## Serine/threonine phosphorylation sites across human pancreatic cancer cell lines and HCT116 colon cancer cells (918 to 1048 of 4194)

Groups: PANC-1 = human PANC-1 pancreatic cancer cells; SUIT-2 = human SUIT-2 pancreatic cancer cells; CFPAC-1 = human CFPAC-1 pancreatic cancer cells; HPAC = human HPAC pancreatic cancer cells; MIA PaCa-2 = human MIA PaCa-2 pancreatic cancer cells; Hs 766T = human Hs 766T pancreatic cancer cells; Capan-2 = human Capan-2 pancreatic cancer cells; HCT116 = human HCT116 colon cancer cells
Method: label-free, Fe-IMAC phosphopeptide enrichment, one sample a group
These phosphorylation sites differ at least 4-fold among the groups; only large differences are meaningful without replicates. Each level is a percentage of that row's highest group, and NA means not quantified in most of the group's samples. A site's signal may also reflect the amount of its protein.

gene	residue	accession	protein	PANC-1	SUIT-2	CFPAC-1	HPAC	MIA PaCa-2	Hs 766T	Capan-2	HCT116
CAVIN2	S241	O95810	Caveolae-associated protein 2	NA	83	NA	4	85	100	NA	<1
PROSER2	S179	Q86WR7	Proline and serine-rich protein 2	3	14	100	43	58	8	89	25
JUND	S255 and/or S259	P17535	Transcription factor JunD	41	30	58	72	55	8	100	50
HNF1B	S75 and/or S80	P35680	Hepatocyte nuclear factor 1-beta	NA	100	45	NA	NA	NA	13	NA
ARHGEF16	S107	Q5VV41	Rho guanine nucleotide exchange factor 16	17	20	62	85	6	10	100	15
ZNRF2	S135	Q8NHG8	E3 ubiquitin-protein ligase ZNRF2	60	23	28	33	26	20	100	14
PABPN1	S95	Q86U42	Polyadenylate-binding protein 2	42	35	100	60	53	75	51	16
CBX3	S176	Q13185	Chromobox protein homolog 3	36	43	15	59	81	100	80	100
AKAP12	S286	Q02952	A-kinase anchor protein 12	28	33	33	NA	28	NA	15	100
NIBAN2	S641 and/or S646	Q96TA1	Protein Niban 2	17	28	100	98	66	41	41	78
TJP1	S968	Q07157	Tight junction protein 1	6	18	100	27	6	8	25	7
MAP1B	S1312	P46821	Microtubule-associated protein 1B	42	35	100	NA	NA	7	NA	NA
EIF4G3	S1156	O43432	Eukaryotic translation initiation factor 4 gamma 3	46	96	11	27	51	100	75	94
BAIAP2L1	T257 and/or S261	Q9UHR4	BAR/IMD domain-containing adapter protein 2-like 1	100	37	32	84	16	16	65	30
BRD3	S263	Q15059	Bromodomain-containing protein 3	23	NA	28	85	98	66	100	34
SLC38A1	S52	Q9H2H9	Sodium-coupled neutral amino acid symporter 1	18	100	10	50	87	26	6	52
HDLBP	S31	Q00341	Vigilin	21	26	NA	25	34	100	42	31
GTF2F1	S217 and/or S218 and/or S221	P35269	General transcription factor IIF subunit 1	11	20	15	32	59	39	40	100
EPB41L2	S598	O43491	Band 4.1-like protein 2	88	100	56	3	65	9	19	17
UTP18	T204 and/or S205	Q9Y5J1	U3 small nucleolar RNA-associated protein 18 homolog	22	13	17	17	34	21	16	100
MICALL2	S247	Q8IY33	MICAL-like protein 2	100	14	NA	NA	16	NA	NA	5
TNS4	S248	Q8IZW8	Tensin-4	NA	4	NA	NA	NA	100	NA	NA
FNBP1L	S501	Q5T0N5	Formin-binding protein 1-like	60	NA	57	100	NA	NA	3	27
FNBP1L	S488	Q5T0N5	Formin-binding protein 1-like	60	NA	57	100	37	30	3	27
TOP2A	S1393	P11388	DNA topoisomerase 2-alpha	71	71	51	17	58	100	39	18
KRT8	S475	P05787	Keratin, type II cytoskeletal 8	12	14	64	100	9	11	29	9
CLIP2	S294	Q9UDT6	CAP-Gly domain-containing linker protein 2	45	66	37	4	NA	36	100	19
HNRNPUL2	S226	Q1KMD3	Heterogeneous nuclear ribonucleoprotein U-like protein 2	100	36	3	NA	NA	22	27	34
TGFB1I1	S137 and/or S141	O43294	Transforming growth factor beta-1-induced transcript 1 protein	NA	100	86	14	48	81	NA	NA
YAP1	S138	P46937	Transcriptional coactivator YAP1	37	60	100	70	34	42	72	22
MICALL1	S486	Q8N3F8	MICAL-like protein 1	29	8	37	100	34	2	17	6
CDK17	S180	Q00537	Cyclin-dependent kinase 17	NA	NA	NA	16	100	14	6	24
AKAP12	S371	Q02952	A-kinase anchor protein 12	58	35	NA	NA	32	NA	14	100
ZEB1	S322	P37275	Zinc finger E-box-binding homeobox 1	NA	45	7	NA	79	100	NA	NA
LAT2	S135	Q9GZY6	Linker for activation of T-cells family member 2	12	10	15	NA	NA	NA	100	6
NFATC2	S243	Q13469	Nuclear factor of activated T-cells, cytoplasmic 2	4	NA	23	24	NA	100	NA	NA
MAP4	S787	P27816	Microtubule-associated protein 4	100	53	NA	9	67	31	11	48
RIPOR1	S22	Q6ZS17	Rho family-interacting cell polarization regulator 1	50	76	28	16	100	50	36	NA
HECTD1	S632	Q9ULT8	E3 ubiquitin-protein ligase HECTD1	18	26	39	10	17	25	29	100
PPP1R12A	S299	O14974	Protein phosphatase 1 regulatory subunit 12A	41	100	45	51	64	12	16	NA
AHNAK	S5780	Q09666	Neuroblast differentiation-associated protein AHNAK	29	42	100	62	23	81	31	2
MET	T977	P08581	Hepatocyte growth factor receptor	29	100	74	78	58	44	60	13
SQSTM1	S275	Q13501	Sequestosome-1	100	NA	50	15	13	NA	NA	NA
NCAPD3	S728	P42695	Condensin-2 complex subunit D3	100	NA	NA	NA	NA	17	NA	NA
SPECC1L	S832	Q69YQ0	Cytospin-A	7	32	19	17	100	46	16	31
EIF4G1	S1596	Q04637	Eukaryotic translation initiation factor 4 gamma 1	44	35	38	42	30	14	13	100
NFATC2	S217 and/or S221	Q13469	Nuclear factor of activated T-cells, cytoplasmic 2	NA	1	12	14	NA	100	15	NA
TJP2	S902	Q9UDY2	Tight junction protein 2	9	NA	100	82	4	NA	7	NA
EFHD2	S74	Q96C19	EF-hand domain-containing protein D2	42	30	NA	24	47	100	57	27
MAPRE1	S155	Q15691	Microtubule-associated protein RP/EB family member 1	17	18	100	21	NA	7	26	22
ITPRID2	T1156	P28290	Protein ITPRID2	27	79	100	34	24	15	23	60
KRT8	S13	P05787	Keratin, type II cytoskeletal 8	43	25	67	100	NA	14	32	14
ARHGAP29	S949	Q52LW3	Rho GTPase-activating protein 29	82	NA	13	NA	21	100	5	63
MAP1B	S1438 and/or S1443	P46821	Microtubule-associated protein 1B	35	15	100	14	NA	3	NA	4
STK10	S454	O94804	Serine/threonine-protein kinase 10	27	24	40	15	22	100	38	12
CGN	S155	Q9P2M7	Cingulin	2	5	64	36	4	NA	100	8
RPLP2	S16	P05387	Large ribosomal subunit protein P2	100	76	51	67	99	25	23	36
TACC2	S2321	O95359	Transforming acidic coiled-coil-containing protein 2	81	81	52	49	25	100	66	27
IRS1	S1101	P35568	Insulin receptor substrate 1	29	26	100	90	12	18	30	NA
PHLDB1	S563	Q86UU1	Pleckstrin homology-like domain family B member 1	38	18	44	7	100	65	100	20
HDAC4	S632	P56524	Histone deacetylase 4	33	43	24	16	17	45	100	22
SPAG9	S251	O60271	C-Jun-amino-terminal kinase-interacting protein 4	100	NA	21	NA	NA	12	NA	34
VIM	S339	P08670	Vimentin	100	46	35	NA	15	NA	NA	NA
STK10	S417	O94804	Serine/threonine-protein kinase 10	22	20	31	18	27	100	NA	NA
MACF1	S7330	Q9UPN3	Microtubule-actin cross-linking factor 1, isoforms 1/2/3/4/5	82	100	92	70	88	47	32	11
MCMBP	S154	Q9BTE3	Mini-chromosome maintenance complex-binding protein	33	76	91	22	40	53	27	100
TUBA1C	S439	Q9BQE3	Tubulin alpha-1C chain	18	19	37	37	38	26	43	100
PLEKHA7	S986	Q6IQ23	Pleckstrin homology domain-containing family A member 7	7	19	11	20	37	NA	100	NA
AHNAK2	T298	Q8IVF2	Protein AHNAK2	100	45	51	NA	51	13	38	NA
Q6ZSR9	S175	Q6ZSR9	Uncharacterized protein FLJ45252	53	12	NA	100	10	NA	NA	NA
KIF13B	S1410	Q9NQT8	Kinesin-like protein KIF13B	NA	18	68	100	7	15	37	3
EPS8L2	T184	Q9H6S3	Epidermal growth factor receptor kinase substrate 8-like protein 2	4	NA	72	95	43	NA	100	NA
ANK1	S856	P16157	Ankyrin-1	12	9	12	5	NA	100	NA	NA
ARHGEF10	S1284	O15013	Rho guanine nucleotide exchange factor 10	26	31	14	NA	NA	100	18	44
CANX	S554	P27824	Calnexin	55	62	100	56	33	51	60	23
NOC2L	S672 and/or S673	Q9Y3T9	Nucleolar complex protein 2 homolog	40	42	27	47	31	15	14	100
BCAR3	S76	O75815	Breast cancer anti-estrogen resistance protein 3	15	62	NA	NA	NA	100	NA	NA
SRF	S224	P11831	Serum response factor	47	59	100	55	31	31	24	91
AMPD2	S114	Q01433	AMP deaminase 2	27	30	26	16	12	100	19	70
TP53BP1	S366	Q12888	TP53-binding protein 1	100	NA	34	94	19	12	NA	31
SEC31A	S1163	O94979	Protein transport protein Sec31A	51	35	100	58	19	51	35	NA
MPRIP	T542	Q6WCQ1	Myosin phosphatase Rho-interacting protein	40	100	23	34	82	44	17	8
STARD10	S284	Q9Y365	START domain-containing protein 10	5	4	48	100	6	NA	36	21
MAP2	S1347 and/or S1353	P11137	Microtubule-associated protein 2	19	NA	7	NA	2	100	NA	3
MAP1B	S1389	P46821	Microtubule-associated protein 1B	23	15	100	NA	NA	5	2	2
EPS15L1	S229	Q9UBC2	Epidermal growth factor receptor substrate 15-like 1	87	88	80	55	82	100	72	2
ZNF446	S137	Q9NWS9	Zinc finger protein 446	97	100	52	24	NA	10	17	NA
AHNAK	S4993	Q09666	Neuroblast differentiation-associated protein AHNAK	75	45	100	72	40	26	NA	7
SMARCC2	S302 and/or S304	Q8TAQ2	SWI/SNF complex subunit SMARCC2	100	37	35	69	50	37	82	9
BMS1	S639	Q14692	Ribosome biogenesis protein BMS1 homolog	100	24	56	62	55	48	15	73
UBE4B	S105	O95155	Ubiquitin conjugation factor E4 B	23	14	12	14	20	100	32	45
MCM3	S711 and/or T722	P25205	DNA replication licensing factor MCM3	2	61	32	69	100	31	97	77
SLBP	S7	Q14493	Histone RNA hairpin-binding protein	23	33	18	27	76	29	68	100
PPP1R12A	S507	O14974	Protein phosphatase 1 regulatory subunit 12A	23	70	100	88	40	45	14	14
ZFP36L1	S54	Q07352	mRNA decay activator protein ZFP36L1	NA	18	100	18	NA	NA	NA	63
ABCC1	S930	P33527	Multidrug resistance-associated protein 1	32	45	19	45	24	100	49	7
LARP4B	S601	Q92615	La-related protein 4B	22	35	74	40	100	39	46	34
PCYT1A	S323	P49585	Choline-phosphate cytidylyltransferase A	100	NA	69	NA	72	3	56	NA
ZFYVE19	S144	Q96K21	Abscission/NoCut checkpoint regulator	37	20	86	55	32	61	100	38
CTNNB1	S675	P35222	Catenin beta-1	9	4	29	65	2	36	100	26
TANC2	S1579	Q9HCD6	Protein TANC2	100	19	68	16	8	NA	24	53
KCTD12	S185	Q96CX2	BTB/POZ domain-containing protein KCTD12	NA	NA	NA	6	4	100	NA	NA
TJP2	S441	Q9UDY2	Tight junction protein 2	4	17	23	100	27	7	57	NA
GBF1	S1319	Q92538	Golgi-specific brefeldin A-resistance guanine nucleotide exchange factor 1	70	59	100	37	20	52	36	NA
GIT1	S592 and/or S596	Q9Y2X7	ARF GTPase-activating protein GIT1	28	63	35	36	62	100	21	70
EPS8L1	T187	Q8TE68	Epidermal growth factor receptor kinase substrate 8-like protein 1	4	4	32	100	NA	NA	70	7
AHNAK2	S1112	Q8IVF2	Protein AHNAK2	33	31	100	10	11	7	7	NA
EHD1	S456	Q9H4M9	EH domain-containing protein 1	100	39	45	9	88	54	34	19
MDC1	S402 and/or T404	Q14676	Mediator of DNA damage checkpoint protein 1	49	19	11	11	22	18	10	100
ARHGAP5	S1173 and/or S1176	Q13017	Rho GTPase-activating protein 5	26	35	100	63	22	28	34	12
SP110	S244	Q9HB58	Sp110 nuclear body protein	15	9	24	20	12	100	21	11
RBM5	S59	P52756	RNA-binding protein 5	39	33	19	100	81	46	58	56
LIMCH1	S973	Q9UPQ0	LIM and calponin homology domains-containing protein 1	NA	NA	38	22	100	NA	13	NA
VPS4B	S102	O75351	Vacuolar protein sorting-associated protein 4B	40	19	43	88	45	89	100	33
LARP1	T376	Q6PKG0	La-related protein 1	45	100	70	46	17	44	46	38
IRS2	S594	Q9Y4H2	Insulin receptor substrate 2	NA	NA	NA	100	24	65	24	12
MRE11	S688 and/or S689	P49959	Double-strand break repair protein MRE11	80	59	44	89	100	48	80	17
CIT	S1971	O14578	Citron Rho-interacting kinase	42	100	19	28	78	71	29	37
PAFAH1B2	S2	P68402	Platelet-activating factor acetylhydrolase IB subunit alpha2	21	33	36	29	53	100	88	15
ADD1	S436	P35611	Alpha-adducin	60	93	100	83	41	50	59	13
SERBP1	S234	Q8NC51	SERPINE1 mRNA-binding protein 1	55	65	100	35	17	67	41	49
FASN	S207	P49327	Fatty acid synthase	21	24	64	34	16	16	32	100
PCDH7	S974	O60245	Protocadherin-7	7	4	30	100	2	4	15	NA
ANLN	S295	Q9NQW6	Anillin	100	47	NA	48	99	49	25	42
AKAP12	S283	Q02952	A-kinase anchor protein 12	12	16	10	NA	15	NA	16	100
RABGAP1	T996	Q9Y3P9	Rab GTPase-activating protein 1	57	51	28	54	82	100	41	3
PDIA6	S428	Q15084	Protein disulfide-isomerase A6	46	57	100	20	61	46	92	NA
PPP1R12A	T696	O14974	Protein phosphatase 1 regulatory subunit 12A	20	100	38	18	47	38	72	4
PTDSS2	S16	Q9BVG9	Phosphatidylserine synthase 2	100	26	14	44	26	26	36	64
NUMB	S7	P49757	Protein numb homolog	21	35	100	23	37	24	20	10
WARS1	S467	P23381	Tryptophan--tRNA ligase, cytoplasmic	5	6	25	32	100	21	9	10